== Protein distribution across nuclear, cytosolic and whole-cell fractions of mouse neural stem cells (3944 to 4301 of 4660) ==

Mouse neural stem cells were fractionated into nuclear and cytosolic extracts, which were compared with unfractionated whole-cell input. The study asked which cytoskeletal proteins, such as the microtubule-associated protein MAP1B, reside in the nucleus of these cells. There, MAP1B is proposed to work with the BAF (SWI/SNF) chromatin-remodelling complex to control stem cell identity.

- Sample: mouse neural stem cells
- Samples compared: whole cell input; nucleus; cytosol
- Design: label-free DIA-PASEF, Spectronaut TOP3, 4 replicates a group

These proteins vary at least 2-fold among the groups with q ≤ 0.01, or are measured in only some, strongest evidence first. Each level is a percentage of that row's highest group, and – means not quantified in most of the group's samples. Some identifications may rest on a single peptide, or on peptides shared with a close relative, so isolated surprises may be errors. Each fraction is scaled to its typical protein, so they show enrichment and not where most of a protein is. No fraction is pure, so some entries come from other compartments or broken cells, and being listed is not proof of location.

gene,protein_name,whole cell input,nucleus,cytosol
Myt1l,Myelin transcription factor 1-like protein,28,100,68
Rptor,Regulatory-associated protein of mTOR,76,46,100
Acvr1,Activin receptor type-1,58,100,40
Ube2d2,Ubiquitin-conjugating enzyme E2 D2,58,31,100
Ccdc92,Coiled-coil domain-containing protein 92,74,44,100
Atrip,ATR-interacting protein,74,44,100
Ap3s2,AP-3 complex subunit sigma-2,94,43,100
Rpl7l1,Large ribosomal subunit protein uL30-like 1,50,100,39
Srp9,Signal recognition particle 9 kDa protein,78,45,100
Kif1a,Kinesin-like protein KIF1A,62,43,100
Arln,Sarcoplasmic/endoplasmic reticulum calcium ATPase regulator ARLN,100,98,34
Trim28,Transcription intermediary factor 1-beta,47,100,56
Caprin1,Caprin-1,65,45,100
Gng7,Guanine nucleotide-binding protein G(I)/G(S)/G(O) subunit gamma-7,51,100,37
Naa20,N-alpha-acetyltransferase 20,63,48,100
Pdk3,"[Pyruvate dehydrogenase (acetyl-transferring)] kinase isozyme 3, mitochondrial",63,100,42
Dnaja3,"DnaJ homolog subfamily A member 3, mitochondrial",62,100,34
Gulp1,PTB domain-containing engulfment adapter protein 1,42,100,32
Mocs3,Adenylyltransferase and sulfurtransferase MOCS3,29,100,42
Dym,Dymeclin,100,38,82
Prpf4,U4/U6 small nuclear ribonucleoprotein Prp4,47,100,59
Cul7,Cullin-7,63,45,100
Mapda,N6-Methyl-AMP deaminase,45,–,100
Dag1,Dystroglycan 1,67,100,45
Esyt2,Extended synaptotagmin-2,100,92,44
Slc38a2,Sodium-coupled neutral amino acid symporter 2,100,89,42
Kdr,Vascular endothelial growth factor receptor 2,38,100,40
Dyrk1b,Dual specificity tyrosine-phosphorylation-regulated kinase 1B,82,30,100
Zscan2,Zinc finger and SCAN domain-containing protein 2,39,100,32
Slitrk2,SLIT and NTRK-like protein 2,63,100,29
Chrac1,Chromatin accessibility complex protein 1,36,100,37
Cramp1,Protein cramped-like,62,32,100
Ppp6r2,Serine/threonine-protein phosphatase 6 regulatory subunit 2,60,37,100
Cldnd1,Claudin domain-containing protein 1,53,100,43
Zcchc4,rRNA N(6)-adenosine-methyltransferase ZCCHC4,55,42,100
Micu1,"Calcium uptake protein 1, mitochondrial",79,100,42
Scd1,Acyl-CoA desaturase 1,100,44,–
Fundc1,FUN14 domain-containing protein 1,29,100,36
Lin37,Protein lin-37 homolog,53,100,41
Pigt,GPI-anchor transamidase component PIGT,100,90,40
Tmub1,Transmembrane and ubiquitin-like domain-containing protein 1,100,98,40
Lrrc40,Leucine-rich repeat-containing protein 40,100,47,90
Ddb1,DNA damage-binding protein 1,51,45,100
Cdc20,Cell division cycle protein 20 homolog,72,100,45
Nufip1,FMR1-interacting protein NUFIP1,67,45,100
Iap,IgE-binding protein,67,100,48
Ap4s1,AP-4 complex subunit sigma-1,94,36,100
Dpy30,Protein dpy-30 homolog,44,100,46
Ncaph,Condensin complex subunit 2,61,47,100
Zgpat,Zinc finger CCCH-type with G patch domain-containing protein,63,45,100
Snx17,Sorting nexin-17,92,42,100
Sv2b,Synaptic vesicle glycoprotein 2B,80,32,100
Erc1,ELKS/Rab6-interacting/CAST family member 1,87,48,100
Epha2,Ephrin type-A receptor 2,40,100,–
Prkacb,cAMP-dependent protein kinase catalytic subunit beta,66,42,100
Pou2f1,"POU domain, class 2, transcription factor 1",42,100,36
Cd99l2,CD99 antigen-like protein 2,69,100,40
Zbtb43,Zinc finger and BTB domain-containing protein 43,36,100,65
Vcl,Vinculin,71,49,100
Wdr91,WD repeat-containing protein 91,71,42,100
Tspan15,Tetraspanin-15,37,100,37
Rnf216,E3 ubiquitin-protein ligase RNF216,85,42,100
Pole,DNA polymerase epsilon catalytic subunit A,56,100,48
Nf1,Neurofibromin,75,48,100
Lrrc47,Leucine-rich repeat-containing protein 47,59,43,100
Frg1,Protein FRG1,48,100,64
Shroom4,Protein Shroom4,34,100,35
Fignl1,Fidgetin-like protein 1,94,45,100
Eif1b,Eukaryotic translation initiation factor 1b,60,37,100
Tbck,TBC domain-containing protein kinase-like protein,65,43,100
Rreb1,Ras-responsive element-binding protein 1,36,100,–
Dnal1,Dynein axonemal light chain 1,49,–,100
Brk1,Protein BRICK1,76,48,100
Pop7,Ribonuclease P protein subunit p20,61,49,100
Znf579,Zinc finger protein 579,35,100,47
Chek1,Serine/threonine-protein kinase Chk1,100,35,55
Csnk1g1,Casein kinase I isoform gamma-1,72,100,38
Sos1,Son of sevenless homolog 1,87,47,100
Def6,Differentially expressed in FDCP 6,39,100,40
Arhgap12,Rho GTPase-activating protein 12,97,49,100
Sh3bp5l,SH3 domain-binding protein 5-like,50,–,100
Chchd6,MICOS complex subunit Mic25,100,34,45
Fuom,Fucose mutarotase,49,–,100
Atp6ap1,V-type proton ATPase subunit S1,89,100,42
Pik3r1,Phosphatidylinositol 3-kinase regulatory subunit alpha,80,42,100
Tdrd3,Tudor domain-containing protein 3,55,47,100
Tmed10,Transmembrane emp24 domain-containing protein 10,100,76,37
Bmp2k,BMP-2-inducible protein kinase,49,100,44
Phactr1,Phosphatase and actin regulator 1,73,33,100
Matk,Megakaryocyte-associated tyrosine-protein kinase,33,–,100
Camkk2,Calcium/calmodulin-dependent protein kinase kinase 2,74,40,100
Nudt21,Cleavage and polyadenylation specificity factor subunit 5,47,100,56
Actr3b,Actin-related protein 3B,67,44,100
Myh14,Myosin-14,40,34,100
Ago2,Protein argonaute-2,72,49,100
Dmrta1,Doublesex- and mab-3-related transcription factor A1,71,100,47
Snx15,Sorting nexin-15,89,34,100
Evi5,Ecotropic viral integration site 5 protein,100,44,100
Apc2,Adenomatous polyposis coli protein 2,71,45,100
Lxn,Latexin,70,40,100
Gpank1,G patch domain and ankyrin repeat-containing protein 1,38,100,–
Abhd14b,Putative protein-lysine deacylase ABHD14B,42,–,100
Faf2,FAS-associated factor 2,70,100,48
Rab22a,Ras-related protein Rab-22A,74,100,46
Cnnm3,Metal transporter CNNM3,100,94,47
Cracd,Capping protein-inhibiting regulator of actin dynamics,58,100,47
Elk4,ETS domain-containing protein Elk-4,38,100,–
Ddhd2,Triacylglycerol hydrolase DDHD2,51,34,100
Golph3l,Golgi phosphoprotein 3-like,100,40,60
Mme,Neprilysin,42,100,61
Ostc,Oligosaccharyltransferase complex subunit OSTC,100,65,41
Col2a1,Collagen alpha-1(II) chain,50,100,43
Rab3gap2,Rab3 GTPase-activating protein non-catalytic subunit,100,48,95
B4gat1,"Beta-1,4-glucuronyltransferase 1",73,100,39
Esco2,N-acetyltransferase ESCO2,54,100,39
Stxbp6,Syntaxin-binding protein 6,100,38,77
Lman2,Vesicular integral-membrane protein VIP36,100,81,39
Pagr1a,PAXIP1-associated glutamate-rich protein 1A,54,100,40
Wls,Protein wntless homolog,93,100,41
Mylk,"Myosin light chain kinase, smooth muscle",61,33,100
Dock9,Dedicator of cytokinesis protein 9,66,100,45
Ranbp6,Ran-binding protein 6,74,42,100
Stx8,Syntaxin-8,71,100,45
Lman2l,VIP36-like protein,100,75,42
Cplx2,Complexin-2,100,32,59
Klf16,Krueppel-like factor 16,59,100,40
Pclo,Protein piccolo,30,100,31
Med30,Mediator of RNA polymerase II transcription subunit 30,59,100,48
Manea,"Glycoprotein endo-alpha-1,2-mannosidase",39,100,34
Wipf2,WAS/WASL-interacting protein family member 2,96,46,100
Ten1,CST complex subunit TEN1,66,44,100
Cops5,COP9 signalosome complex subunit 5,66,44,100
Dnttip1,Deoxynucleotidyltransferase terminal-interacting protein 1,50,100,35
Cnot11,CCR4-NOT transcription complex subunit 11,85,47,100
Pole3,DNA polymerase epsilon subunit 3,46,100,55
Grn,Progranulin,89,32,100
Zfyve1,Zinc finger FYVE domain-containing protein 1,100,42,93
Rbm4,RNA-binding protein 4,49,100,40
Kpna1,Importin subunit alpha-5,67,41,100
Cyc1,"Cytochrome c1, heme protein, mitochondrial",87,100,35
Sox9,Transcription factor SOX-9,96,47,100
Usp34,Ubiquitin carboxyl-terminal hydrolase 34,73,33,100
Hyou1,Hypoxia up-regulated protein 1,89,100,37
P0C913,Overexpressed in colon carcinoma 1 protein homolog,37,100,40
Ttc14,Tetratricopeptide repeat protein 14,66,100,41
Cops7a,COP9 signalosome complex subunit 7a,66,46,100
Hgsnat,Heparan-alpha-glucosaminide N-acetyltransferase,94,100,43
Pdcl,Phosducin-like protein,65,42,100
Nat2,Arylamine N-acetyltransferase 2,49,–,100
Znf830,Zinc finger protein 830,42,100,57
Capg,Macrophage-capping protein,61,41,100
Ralb,Ras-related protein Ral-B,100,96,43
Golga7,Golgin subfamily A member 7,70,100,44
Ndufs4,"NADH dehydrogenase [ubiquinone] iron-sulfur protein 4, mitochondrial",96,47,100
Lamc3,Laminin subunit gamma-3,36,100,40
Xylt1,Xylosyltransferase 1,66,100,38
Lmf1,Lipase maturation factor 1,100,57,35
Wdr45,WD repeat domain phosphoinositide-interacting protein 4,77,45,100
Bet1,BET1 homolog,91,100,45
Syt7,Synaptotagmin-7,66,100,45
Tbc1d5,TBC1 domain family member 5,100,43,65
Rps27l,Small ribosomal subunit protein eS27-like,76,48,100
Arl1,ADP-ribosylation factor-like protein 1,100,44,43
Ss18l1,Calcium-responsive transactivator,31,100,–
Slc7a6,Y+L amino acid transporter 2,63,100,40
Sco2,"Protein SCO2 homolog, mitochondrial",54,100,36
Slc35b1,Solute carrier family 35 member B1,85,100,33
Araf,Serine/threonine-protein kinase A-Raf,99,46,100
Ctbp1,C-terminal-binding protein 1,50,100,51
Fbxo33,F-box only protein 33,48,–,100
Ror2,Tyrosine-protein kinase transmembrane receptor ROR2,100,98,47
Ufsp1,Ufm1-specific protease 1,46,–,100
Kmt5b,Histone-lysine N-methyltransferase KMT5B,43,100,–
Las1l,Ribosomal biogenesis protein LAS1L,60,100,41
Tbc1d1,TBC1 domain family member 1,84,42,100
Tmem126a,Transmembrane protein 126A,90,100,46
Arfgap1,ADP-ribosylation factor GTPase-activating protein 1,100,35,51
Sv2a,Synaptic vesicle glycoprotein 2A,77,40,100
Gna12,Guanine nucleotide-binding protein subunit alpha-12,67,100,45
Aff4,AF4/FMR2 family member 4,54,100,47
Chid1,Chitinase domain-containing protein 1,51,100,40
Ripk1,Receptor-interacting serine/threonine-protein kinase 1,100,34,62
Znf207,BUB3-interacting and GLEBS motif-containing protein ZNF207,59,100,49
Nr4a2,Nuclear receptor subfamily 4 group A member 2,40,100,–
Poglut2,Protein O-glucosyltransferase 2,94,100,45
Arx,Homeobox protein ARX,100,66,38
Unc13b,Protein unc-13 homolog B,100,40,95
Znf436,Zinc finger protein 436,51,38,100
Stk24,Serine/threonine-protein kinase 24,75,47,100
Cutc,Copper homeostasis protein cutC homolog,49,41,100
Metap2,Methionine aminopeptidase 2,37,100,68
Q91WE4,UPF0729 protein C18orf32 homolog,100,97,45
Fam13b,Protein FAM13B,37,–,100
Gemin7,Gem-associated protein 7,78,46,100
Gpaa1,GPI-anchor transamidase component GPAA1,79,100,34
Cast,Calpastatin,71,41,100
Mtif2,"Translation initiation factor IF-2, mitochondrial",66,100,40
Usf2,Upstream stimulatory factor 2,32,100,32
Mcm2,DNA replication licensing factor MCM2,60,45,100
Vill,Villin-like protein,73,44,100
Ubox5,RING finger protein 37,100,65,36
Polg,DNA polymerase subunit gamma-1,52,100,42
Scrt2,Transcriptional repressor scratch 2,36,100,–
Rfc3,Replication factor C subunit 3,48,100,55
Slc29a1,Equilibrative nucleoside transporter 1,96,100,45
Bloc1s4,Biogenesis of lysosome-related organelles complex 1 subunit 4,77,40,100
Rprd1b,Regulation of nuclear pre-mRNA domain-containing protein 1B,55,100,50
Yju2,Splicing factor YJU2,48,100,46
Cdan1,Codanin-1,77,40,100
Ap4m1,AP-4 complex subunit mu-1,85,40,100
Elavl4,ELAV-like protein 4,48,100,81
Mcm4,DNA replication licensing factor MCM4,60,45,100
Rad9a,Cell cycle checkpoint control protein RAD9A,50,–,100
Dst,Dystonin,58,40,100
Tram1l1,Translocating chain-associated membrane protein 1-like 1,80,100,36
Cd63,CD63 antigen,43,100,38
Cdc42ep4,Cdc42 effector protein 4,100,57,44
Nsun6,tRNA (cytosine(72)-C(5))-methyltransferase NSUN6,47,42,100
Mrpl45,Large ribosomal subunit protein mL45,67,100,41
Mier3,Mesoderm induction early response protein 3,60,44,100
Cbr4,3-oxoacyl-[acyl-carrier-protein] reductase,64,100,45
Pold1,DNA polymerase delta catalytic subunit,69,49,100
Cacng8,Voltage-dependent calcium channel gamma-8 subunit,33,100,43
Tomm7,Mitochondrial import receptor subunit TOM7 homolog,84,100,37
Zfp184,Zinc finger protein 184,36,49,100
Yju2b,Probable splicing factor YJU2B,43,100,49
Vcpkmt,Protein N-lysine methyltransferase METTL21D,47,–,100
Sorbs2,Sorbin and SH3 domain-containing protein 2,66,100,48
Gng2,Guanine nucleotide-binding protein G(I)/G(S)/G(O) subunit gamma-2,81,100,47
Draxin,Draxin,62,39,100
Fbxo45,F-box/SPRY domain-containing protein 1,48,100,58
Aifm1,"Apoptosis-inducing factor 1, mitochondrial",86,100,37
Mthfr,Methylenetetrahydrofolate reductase (NADPH),64,44,100
Fnbp1,Formin-binding protein 1,72,49,100
Rrn3,RNA polymerase I-specific transcription initiation factor RRN3,100,39,49
Ociad2,OCIA domain-containing protein 2,37,100,–
Pdxdc1,Pyridoxal-dependent decarboxylase domain-containing protein 1,100,46,79
Sema5a,Semaphorin-5A,84,100,37
Uqcr10,Cytochrome b-c1 complex subunit 9,75,100,36
Srp54,Signal recognition particle subunit SRP54,100,77,42
Arf5,ADP-ribosylation factor 5,100,46,76
P4ha1,Prolyl 4-hydroxylase subunit alpha-1,95,100,40
Vcam1,Vascular cell adhesion protein 1,80,100,48
Nek4,Serine/threonine-protein kinase Nek4,85,48,100
Bag4,BAG family molecular chaperone regulator 4,78,41,100
Smap1,Stromal membrane-associated protein 1,100,44,55
Gstm2,Glutathione S-transferase Mu 2,34,100,33
Q8K2W9,Uncharacterized protein C14orf93 homolog,39,100,–
Ankrd49,Ankyrin repeat domain-containing protein 49,75,39,100
Spc25,Kinetochore protein Spc25,94,49,100
Slc30a7,Zinc transporter 7,97,100,48
Nnat,Neuronatin,79,100,35
Vat1,Synaptic vesicle membrane protein VAT-1 homolog,90,39,100
Ints11,Integrator complex subunit 11,51,100,49
Xirp2,Xin actin-binding repeat-containing protein 2,37,100,56
Fh,"Fumarate hydratase, mitochondrial",46,100,62
Cpped1,Serine/threonine-protein phosphatase CPPED1,46,55,100
Xpr1,Solute carrier family 53 member 1,66,100,42
Dtnb,Dystrobrevin beta,66,100,39
Timm8b,Mitochondrial import inner membrane translocase subunit Tim8 B,34,100,55
Ppp1r37,Protein phosphatase 1 regulatory subunit 37,68,44,100
Sec14l2,SEC14-like protein 2,47,–,100
Trabd,TraB domain-containing protein,100,69,36
Slf2,SMC5-SMC6 complex localization factor protein 2,36,100,–
Pde4d,"3',5'-cyclic-AMP phosphodiesterase 4D",51,–,100
Fcf1,rRNA-processing protein FCF1 homolog,45,100,66
Apcdd1,Protein APCDD1,77,100,35
Slc23a2,Solute carrier family 23 member 2,48,100,41
Ly6e,Lymphocyte antigen 6E,100,43,60
Zdhhc17,Palmitoyltransferase ZDHHC17,92,100,43
Supt20h,Transcription factor SPT20 homolog,59,100,46
Plxna2,Plexin-A2,75,100,47
Nrcam,Neuronal cell adhesion molecule,35,100,41
Srsf2,Serine/arginine-rich splicing factor 2,53,37,100
Agpat3,1-acyl-sn-glycerol-3-phosphate acyltransferase gamma,81,100,41
Armc10,Armadillo repeat-containing protein 10,84,100,42
Plxnb1,Plexin-B1,49,100,44
Ubn2,Ubinuclein-2,57,100,35
Fnip2,Folliculin-interacting protein 2,44,–,100
Rspo1,R-spondin-1,49,38,100
Sdc3,Syndecan-3,42,100,47
Gosr2,Golgi SNAP receptor complex member 2,100,97,46
Uggt1,UDP-glucose:glycoprotein glucosyltransferase 1,96,100,39
Kdm3a,Lysine-specific demethylase 3A,100,73,40
Wdr53,WD repeat-containing protein 53,63,41,100
Thg1l,Probable tRNA(His) guanylyltransferase,49,34,100
Tax1bp1,Tax1-binding protein 1 homolog,64,44,100
Rictor,Rapamycin-insensitive companion of mTOR,97,37,100
Txndc5,Thioredoxin domain-containing protein 5,91,100,43
Kbtbd8,Kelch repeat and BTB domain-containing protein 8,48,–,100
Gtf3a,Transcription factor IIIA,45,–,100
Angel2,Protein angel homolog 2,60,50,100
Enkd1,Enkurin domain-containing protein 1,53,100,45
Usp16,Ubiquitin carboxyl-terminal hydrolase 16,55,43,100
Ccnl2,Cyclin-L2,71,48,100
B4galnt4,N-acetyl-beta-glucosaminyl-glycoprotein 4-beta-N-acetylgalactosaminyltransferase 1,74,100,40
Vasp,Vasodilator-stimulated phosphoprotein,100,47,89
Gdpgp1,GDP-D-glucose phosphorylase 1,48,–,100
Rcn2,Reticulocalbin-2,100,89,43
Kri1,Protein KRI1 homolog,54,100,39
Wdr83os,PAT complex subunit Asterix,44,100,–
Mtmr9,Myotubularin-related protein 9,66,41,100
Pyroxd1,Pyridine nucleotide-disulfide oxidoreductase domain-containing protein 1,61,47,100
Cadm3,Cell adhesion molecule 3,64,100,44
Picalm,Phosphatidylinositol-binding clathrin assembly protein,100,85,50
Itgb3bp,Centromere protein R,37,100,–
Reep1,Receptor expression-enhancing protein 1,71,100,48
Eea1,Early endosome antigen 1,68,43,100
Zswim1,Zinc finger SWIM domain-containing protein 1,44,100,–
Ash1l,Histone-lysine N-methyltransferase ASH1L,72,100,43
Fbxl16,F-box/LRR-repeat protein 16,77,36,100
Gpam,"Glycerol-3-phosphate acyltransferase 1, mitochondrial",81,100,44
Id4,DNA-binding protein inhibitor ID-4,100,44,53
Rhog,Rho-related GTP-binding protein RhoG,100,69,46
Rnf187,E3 ubiquitin-protein ligase RNF187,59,49,100
Mfsd1,Lysosomal dipeptide transporter MFSD1,100,43,51
Sumf1,Formylglycine-generating enzyme,57,100,43
Yif1b,Protein YIF1B,100,75,43
Atp7a,Copper-transporting ATPase 1,67,100,42
Nifk,MKI67 FHA domain-interacting nucleolar phosphoprotein,72,100,41
Phactr4,Phosphatase and actin regulator 4,98,46,100
Nxt2,NTF2-related export protein 2,52,100,39
Znf32,Zinc finger protein 32,64,100,38
Rbm3,RNA-binding protein 3,42,52,100
Sp2,Transcription factor Sp2,58,100,43
Prkcb,Protein kinase C beta type,46,–,100
Ssb,Lupus La protein homolog,49,56,100
Srsf3,Serine/arginine-rich splicing factor 3,47,100,78
Cd34,Hematopoietic progenitor cell antigen CD34,100,75,35
Abcg2,Broad substrate specificity ATP-binding cassette transporter ABCG2,77,100,47
Igsf8,Immunoglobulin superfamily member 8,85,100,46
Epha5,Ephrin type-A receptor 5,76,100,48
Kif3a,Kinesin-like protein KIF3A,76,47,100
Klhl1,Kelch-like protein 1,64,39,100
Trappc9,Trafficking protein particle complex subunit 9,71,46,100
Derl2,Derlin-2,85,100,34
Rbks,Ribokinase,39,–,100
Ythdc1,YTH domain-containing protein 1,48,100,64
Smyd4,Protein-lysine N-methyltransferase SMYD4,69,42,100
Rab11fip5,Rab11 family-interacting protein 5,55,100,39
Cep19,Centrosomal protein of 19 kDa,38,100,–
Irf2bp2,Interferon regulatory factor 2-binding protein 2,100,49,84
Wwc1,Protein KIBRA,70,43,100
Mmtag2,Multiple myeloma tumor-associated protein 2 homolog,49,100,46
Pigm,"GPI alpha-1,4-mannosyltransferase I, catalytic subunit",35,100,–
Kras,GTPase KRas,88,100,50
Exoc6,Exocyst complex component 6,81,49,100
Coa3,"Cytochrome c oxidase assembly factor 3 homolog, mitochondrial",79,100,40
Max,Protein max,78,100,44
Tctn3,Tectonic-3,42,100,–
Dync2i2,Cytoplasmic dynein 2 intermediate chain 2,65,45,100
Ebf2,Transcription factor COE2,38,100,85
Trim41,E3 ubiquitin-protein ligase TRIM41,51,100,40
Trim36,E3 ubiquitin-protein ligase Trim36,70,38,100
Dap3,Small ribosomal subunit protein mS29,73,100,39
Dapk1,Death-associated protein kinase 1,49,100,52
Znf445,Zinc finger protein 445,54,100,40
Mpc2,Mitochondrial pyruvate carrier 2,98,100,47